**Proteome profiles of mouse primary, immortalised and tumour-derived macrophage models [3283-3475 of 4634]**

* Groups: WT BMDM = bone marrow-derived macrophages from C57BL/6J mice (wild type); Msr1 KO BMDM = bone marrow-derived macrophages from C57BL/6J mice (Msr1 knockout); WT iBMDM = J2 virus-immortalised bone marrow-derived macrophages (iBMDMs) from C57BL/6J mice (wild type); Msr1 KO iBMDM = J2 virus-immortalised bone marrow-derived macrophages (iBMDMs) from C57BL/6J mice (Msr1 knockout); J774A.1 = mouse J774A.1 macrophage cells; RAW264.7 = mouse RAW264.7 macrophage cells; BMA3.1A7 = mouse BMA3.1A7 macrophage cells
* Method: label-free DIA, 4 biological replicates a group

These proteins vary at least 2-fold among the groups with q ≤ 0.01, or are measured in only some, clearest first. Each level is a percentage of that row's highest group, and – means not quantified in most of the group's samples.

gene name	protein name	WT BMDM	Msr1 KO BMDM	WT iBMDM	Msr1 KO iBMDM	J774A.1	RAW264.7	BMA3.1A7
Osgep	tRNA N6-adenosine threonylcarbamoyltransferase	38	44	80	50	47	100	50
Ttc38	Tetratricopeptide repeat protein 38	100	79	88	36	–	26	79
Phlda3	Pleckstrin homology-like domain family A member 3	–	–	–	100	16	–	–
Csnk1g1/Csnk1g3	Casein kinase I isoform gamma-1	–	80	18	60	100	64	25
Irf8	Interferon regulatory factor 8	49	43	35	50	100	63	34
Mcm10	Protein MCM10 homolog	–	–	49	77	100	25	49
Tfb1m	Dimethyladenosine transferase 1, mitochondrial	–	–	63	60	100	66	34
Smarca4	SWI/SNF-related matrix-associated actin-dependent regulator of chromatin subfamily A member 4	44	44	40	49	100	56	49
Hdlbp	Vigilin	91	98	49	75	100	86	74
Ubxn7	UBX domain-containing protein 7	34	–	44	25	24	40	100
Ap3m1	AP-3 complex subunit mu-1	100	92	76	72	45	54	35
Acad10	Acyl-CoA dehydrogenase family member 10	99	100	91	83	79	50	23
Kifap3	Kinesin-associated protein 3	100	85	73	39	40	45	34
Fam76a	Protein FAM76A	100	62	60	43	89	63	28
Urb1	Nucleolar pre-ribosomal-associated protein 1	–	–	64	80	49	61	100
Cers5	Ceramide synthase 5	37	51	32	56	100	29	62
Abcb8	Mitochondrial potassium channel ATP-binding subunit	35	20	77	97	32	94	100
Scrib	Protein scribble homolog	60	60	35	44	100	50	44
Fdx2	Ferredoxin-2, mitochondrial	56	59	100	51	27	65	99
Fto	Alpha-ketoglutarate-dependent dioxygenase FTO	36	38	64	83	38	53	100
Pold2	DNA polymerase delta subunit 2	35	38	57	40	49	55	100
Sigmar1	Sigma non-opioid intracellular receptor 1	54	26	69	100	83	58	51
Cntrob	Centrobin	–	–	17	–	–	100	–
Ubr5	E3 ubiquitin-protein ligase UBR5	33	31	69	100	71	74	51
Emc10	ER membrane protein complex subunit 10	100	99	37	55	92	65	63
Abl2	Tyrosine-protein kinase ABL2	31	38	80	100	64	60	76
Il2rg	Cytokine receptor common subunit gamma	24	33	41	100	24	42	18
Tacc3	Transforming acidic coiled-coil-containing protein 3	21	76	78	93	63	33	100
Dennd1b	DENN domain-containing protein 1B	51	100	17	18	20	31	66
Apeh	Acylamino-acid-releasing enzyme	91	100	72	63	38	77	63
Ppfia2	Liprin-alpha-2	85	83	88	100	21	59	42
C1qa	Complement C1q subcomponent subunit A	28	29	–	–	100	–	–
Mgat1	Alpha-1,3-mannosyl-glycoprotein 2-beta-N-acetylglucosaminyltransferase	100	92	50	65	67	34	35
Ptpro	Receptor-type tyrosine-protein phosphatase O	45	–	23	42	100	80	–
Otud7b	OTU domain-containing protein 7B	–	–	100	33	36	66	88
Rnaseh2a	Ribonuclease H2 subunit A	17	46	96	100	27	60	91
Mgst1	Microsomal glutathione S-transferase 1	32	31	97	100	–	–	–
Fcgrt	IgG receptor FcRn large subunit p51	44	44	15	–	100	–	–
Lars2	Probable leucine--tRNA ligase, mitochondrial	41	36	96	100	53	64	35
rp9	Retinitis pigmentosa 9 protein homolog	33	34	42	53	59	45	100
Ndufa12	NADH dehydrogenase [ubiquinone] 1 alpha subcomplex subunit 12	53	42	100	69	71	76	36
Kansl1	KAT8 regulatory NSL complex subunit 1	–	–	58	75	100	28	37
Mad2l1bp	MAD2L1-binding protein	–	–	–	16	–	–	100
Vcl	Vinculin	100	91	61	44	47	54	85
Rps15	Small ribosomal subunit protein uS19	47	100	54	43	30	26	93
Trabd	TraB domain-containing protein	26	48	32	22	100	65	47
Jpt1	Jupiter microtubule associated homolog 1	68	86	72	26	34	52	100
Fhip2a	FHF complex subunit HOOK interacting protein 2A	98	100	55	56	34	48	35
Glt8d1	Glycosyltransferase 8 domain-containing protein 1	80	100	48	44	35	61	63
Camkk2	Calcium/calmodulin-dependent protein kinase kinase 2	39	59	66	66	26	100	–
Ipo9	Importin-9	45	47	50	91	100	58	84
Mtx1	Metaxin-1	46	45	78	79	100	69	82
Plekhf2	Pleckstrin homology domain-containing family F member 2	100	94	85	67	31	54	40
Acat2	Acetyl-CoA acetyltransferase, cytosolic	48	37	98	86	87	70	100
Aimp2	Aminoacyl tRNA synthase complex-interacting multifunctional protein 2	43	45	88	65	57	66	100
Nup98	Nuclear pore complex protein Nup98-Nup96	50	51	85	100	92	71	86
Arid3a	AT-rich interactive domain-containing protein 3A	100	80	94	33	50	45	79
Actr3	Actin-related protein 3	73	77	56	68	100	54	46
Lman1	Protein ERGIC-53	69	69	49	51	79	100	62
Nipsnap1	Protein NipSnap homolog 1	43	43	45	34	100	62	75
Zfx	Zinc finger X-chromosomal protein	96	100	53	41	100	55	95
Tkt	Transketolase	97	95	77	100	48	82	92
Smad4	Mothers against decapentaplegic homolog 4	–	–	57	100	21	94	–
Gapvd1	GTPase-activating protein and VPS9 domain-containing protein 1	85	100	55	62	47	52	52
Lats1	Serine/threonine-protein kinase LATS1	–	–	17	34	18	100	–
Bsn	Protein bassoon	100	59	14	13	26	28	–
Itpr2	Inositol 1,4,5-trisphosphate-gated calcium channel ITPR2	55	63	18	27	100	92	–
Nkap	NF-kappa-B-activating protein	29	45	50	86	94	100	58
Sra1	Steroid receptor RNA activator 1	52	91	17	–	–	19	100
Pgk1	Phosphoglycerate kinase 1	79	84	64	39	60	100	97
Dsn1	Kinetochore-associated protein DSN1 homolog	–	–	62	58	100	38	75
Cask	Peripheral plasma membrane protein CASK	–	80	18	41	–	100	–
Psme4	Proteasome activator complex subunit 4	100	70	44	33	27	56	39
Hadhb	Trifunctional enzyme subunit beta, mitochondrial	64	63	72	100	38	59	45
Q9CWU4	UPF0690 protein C1orf52 homolog	–	85	84	34	82	39	100
Sdf2l1	Stromal cell-derived factor 2-like protein 1	57	65	53	88	83	100	40
Golga7	Golgin subfamily A member 7	28	45	42	53	100	32	27
Spi1	Transcription factor PU.1	100	98	39	44	97	57	51
Bub1b	Mitotic checkpoint serine/threonine-protein kinase BUB1 beta	–	20	100	80	82	32	100
Ahcyl1	S-adenosylhomocysteine hydrolase-like protein 1	52	45	100	47	30	82	69
Ncstn	Nicastrin	91	91	50	61	100	50	50
Dhps	Deoxyhypusine synthase	–	30	77	74	50	41	100
Sars2	Serine--tRNA ligase, mitochondrial	40	43	95	100	68	86	65
Bcat1	Branched-chain-amino-acid aminotransferase, cytosolic	–	–	38	73	40	79	100
Ldlrap1	Low density lipoprotein receptor adapter protein 1	79	86	–	24	100	52	51
Rpl27a	Large ribosomal subunit protein uL15	67	73	51	62	48	51	100
Mrpl35	Large ribosomal subunit protein bL35m	–	38	100	93	90	69	33
Ints4	Integrator complex subunit 4	34	41	84	98	100	76	78
Syn1	Synapsin-1	–	–	–	–	23	–	100
Tmx4	Thioredoxin-related transmembrane protein 4	76	100	31	24	50	37	24
Aldh9a1	4-trimethylaminobutyraldehyde dehydrogenase	99	100	55	67	58	73	49
Grk3/Grk2	G protein-coupled receptor kinase 3	73	93	36	43	100	60	45
Capzb	F-actin-capping protein subunit beta	100	89	59	52	87	69	46
Rac3/Rac1/Rac2	Ras-related C3 botulinum toxin substrate 3	92	98	78	68	100	87	42
Cdca5	Sororin	–	–	32	71	100	–	61
Kat7	Histone acetyltransferase KAT7	28	40	29	48	100	40	32
Vps18	Vacuolar protein sorting-associated protein 18 homolog	92	100	91	66	44	66	45
Sort1	Sortilin	46	92	18	100	–	–	–
Mesd	LRP chaperone MESD	51	48	42	52	100	57	41
Mbd2	Methyl-CpG-binding domain protein 2	97	100	46	54	54	80	59
Trafd1	TRAF-type zinc finger domain-containing protein 1	100	96	97	23	45	71	37
Sec11a	Signal peptidase complex catalytic subunit SEC11A	100	94	41	57	69	52	60
Iah1	Isoamyl acetate-hydrolyzing esterase 1 homolog	87	92	84	34	58	100	76
Syvn1	E3 ubiquitin-protein ligase synoviolin	97	100	–	39	–	–	28
Ubap2	Ubiquitin-associated protein 2	27	37	56	83	46	43	100
Rpl14	Large ribosomal subunit protein eL14	45	50	80	100	84	87	70
Dohh	Deoxyhypusine hydroxylase	38	37	73	100	35	44	93
Ndufaf4	NADH dehydrogenase [ubiquinone] 1 alpha subcomplex assembly factor 4	–	–	100	84	78	79	38
Snrpb2	U2 small nuclear ribonucleoprotein B''	55	50	57	47	91	46	100
Cemip2	Cell surface hyaluronidase	–	78	–	18	100	28	–
Rab8a	Ras-related protein Rab-8A	88	100	54	53	78	52	48
Akap10	A-kinase anchor protein 10, mitochondrial	86	100	63	44	55	76	54
Ralb	Ras-related protein Ral-B	55	53	37	84	100	54	48
Bcat2	Branched-chain-amino-acid aminotransferase, mitochondrial	68	66	98	100	42	58	46
Carnmt1	Carnosine N-methyltransferase	–	23	78	100	25	53	32
Kansl3	KAT8 regulatory NSL complex subunit 3	–	–	39	71	100	25	75
Washc5	WASH complex subunit 5	100	98	59	65	46	43	50
Spn	Leukosialin	100	80	36	–	94	19	56
Clec4a	C-type lectin domain family 4 member A	90	100	–	–	30	22	–
Metap1d	Methionine aminopeptidase 1D, mitochondrial	–	–	100	34	25	32	49
Cln3	Battenin	72	69	66	100	31	38	–
Pmf1	Polyamine-modulated factor 1	100	60	37	25	46	24	88
Edc3	Enhancer of mRNA-decapping protein 3	45	45	85	100	73	93	97
Bach1	Transcription regulator protein BACH1	–	82	100	30	40	55	93
Trmu	Mitochondrial tRNA-specific 2-thiouridylase 1	34	36	82	100	48	58	44
Rrp1	Ribosomal RNA processing protein 1 homolog A	25	26	46	43	53	32	100
Pdap1	28 kDa heat- and acid-stable phosphoprotein	47	50	100	83	53	94	79
Cops7a	COP9 signalosome complex subunit 7a	40	37	100	60	56	62	73
Gpcpd1	Glycerophosphocholine phosphodiesterase GPCPD1	18	65	100	76	29	23	–
Mtres1	Mitochondrial transcription rescue factor 1	38	43	54	100	26	62	37
Tbcc	Tubulin-specific chaperone C	69	90	40	47	59	77	100
Swi5	DNA repair protein SWI5 homolog	–	63	26	21	–	–	100
Spag7	Sperm-associated antigen 7	34	34	55	49	40	45	100
Kif14	Kinesin-like protein KIF14	–	–	32	100	47	26	47
Mpst	3-mercaptopyruvate sulfurtransferase	46	49	94	73	98	100	50
Rab22a	Ras-related protein Rab-22A	87	32	43	26	100	30	24
Enoph1	Enolase-phosphatase E1	39	35	100	97	49	79	78
Sdhaf1	Succinate dehydrogenase assembly factor 1, mitochondrial	47	31	81	65	70	100	44
Dynll1	Dynein light chain 1, cytoplasmic	100	39	17	18	23	30	43
Slc9a9	Sodium/hydrogen exchanger 9	76	100	–	–	17	–	–
Slc25a3	Solute carrier family 25 member 3	100	100	86	67	41	76	78
Hsdl1	Inactive hydroxysteroid dehydrogenase-like protein 1	100	90	61	60	57	36	43
Zfand5	AN1-type zinc finger protein 5	58	49	100	80	40	43	27
Ehbp1l1	EH domain-binding protein 1-like protein 1	100	91	55	42	86	78	59
Eci1	Enoyl-CoA delta isomerase 1, mitochondrial	63	58	72	51	100	56	39
Nudt2	Bis(5'-nucleosyl)-tetraphosphatase [asymmetrical]	90	81	76	57	32	100	34
Rwdd1	RWD domain-containing protein 1	35	39	99	100	39	100	46
Pola1	DNA polymerase alpha catalytic subunit	32	42	53	67	82	56	100
Mef2d	Myocyte-specific enhancer factor 2D	20	–	32	–	86	57	100
Ngly1	Peptide-N(4)-(N-acetyl-beta-glucosaminyl)asparagine amidase	83	100	17	–	–	18	–
Dgat1	Diacylglycerol O-acyltransferase 1	52	63	77	100	70	30	49
Ezh1/Ezh2	Histone-lysine N-methyltransferase EZH1	–	–	30	39	100	42	–
Foxo3	Forkhead box protein O3	100	56	16	–	–	–	–
Crtc2	CREB-regulated transcription coactivator 2	28	49	45	–	34	59	100
Isy1	Pre-mRNA-splicing factor ISY1 homolog	54	35	58	70	83	48	100
Slc25a10	Mitochondrial dicarboxylate carrier	54	55	60	65	100	49	35
Sos2	Son of sevenless homolog 2	70	100	21	–	–	40	–
Nrbf2	Nuclear receptor-binding factor 2	46	100	33	20	–	27	–
Epb41	Protein 4.1	100	86	41	46	80	61	48
Erlin2	Erlin-2	90	100	63	58	63	53	44
Dctn4	Dynactin subunit 4	91	100	60	69	42	81	50
Zfp64	Zinc finger protein 64	–	–	40	–	–	19	100
Ubqln4	Ubiquilin-4	64	28	82	53	48	81	100
Frmd4a	FERM domain-containing protein 4A	72	100	68	68	–	73	22
Ppip5k2	Inositol hexakisphosphate and diphosphoinositol-pentakisphosphate kinase 2	38	42	49	100	42	69	73
Macf1	Microtubule-actin cross-linking factor 1, isoforms 1/2/3/4	87	100	47	80	87	94	61
Suclg1	Succinate--CoA ligase [ADP/GDP-forming] subunit alpha, mitochondrial	51	48	94	96	100	90	65
Eapp	E2F-associated phosphoprotein	–	–	27	98	100	50	–
Tle3	Transducin-like enhancer protein 3	50	47	36	29	49	29	100
Cfap418	Cilia- and flagella-associated protein 418	–	–	72	43	–	100	36
Arhgdia	Rho GDP-dissociation inhibitor 1	100	96	45	50	47	61	59
Igf1	Insulin-like growth factor 1	46	48	26	100	32	–	–
Bax	Apoptosis regulator BAX	88	91	64	77	50	100	84
Itm2c	Integral membrane protein 2C	58	26	–	21	100	–	–
Pbdc1	Protein PBDC1	38	40	100	75	51	68	52
Chst14	Carbohydrate sulfotransferase 14	97	100	30	25	76	42	–
Acsl1	Long-chain-fatty-acid--CoA ligase 1	51	51	49	51	100	44	35
Cdc42bpb	Serine/threonine-protein kinase MRCK beta	89	100	49	52	78	77	42
Tardbp	TAR DNA-binding protein 43	50	49	86	100	98	83	87
Khsrp	Far upstream element-binding protein 2	64	62	58	48	71	61	100
Angel2	Protein angel homolog 2	–	–	22	24	22	22	100
Meak7	MTOR-associated protein MEAK7	100	92	53	26	–	36	–
Lin7c	Protein lin-7 homolog C	100	77	36	37	34	29	55
Ranbp10	Ran-binding protein 10	98	100	86	44	87	88	66
Golga3	Golgin subfamily A member 3	76	71	46	55	39	100	66
Tfe3	Transcription factor E3	100	93	36	35	34	70	52
Phyhd1	Phytanoyl-CoA dioxygenase domain-containing protein 1	–	–	16	–	–	100	–
Trrap	Transformation/transcription domain-associated protein	50	35	72	68	100	51	78
Ubr1	E3 ubiquitin-protein ligase UBR1	–	–	93	64	36	66	100
Plau	Urokinase-type plasminogen activator	72	62	–	–	100	27	–
Dctn5	Dynactin subunit 5	89	48	65	59	55	100	24
Prrc2a	Protein PRRC2A	36	41	57	36	58	53	100
Tmem192	Transmembrane protein 192	100	57	30	19	39	34	–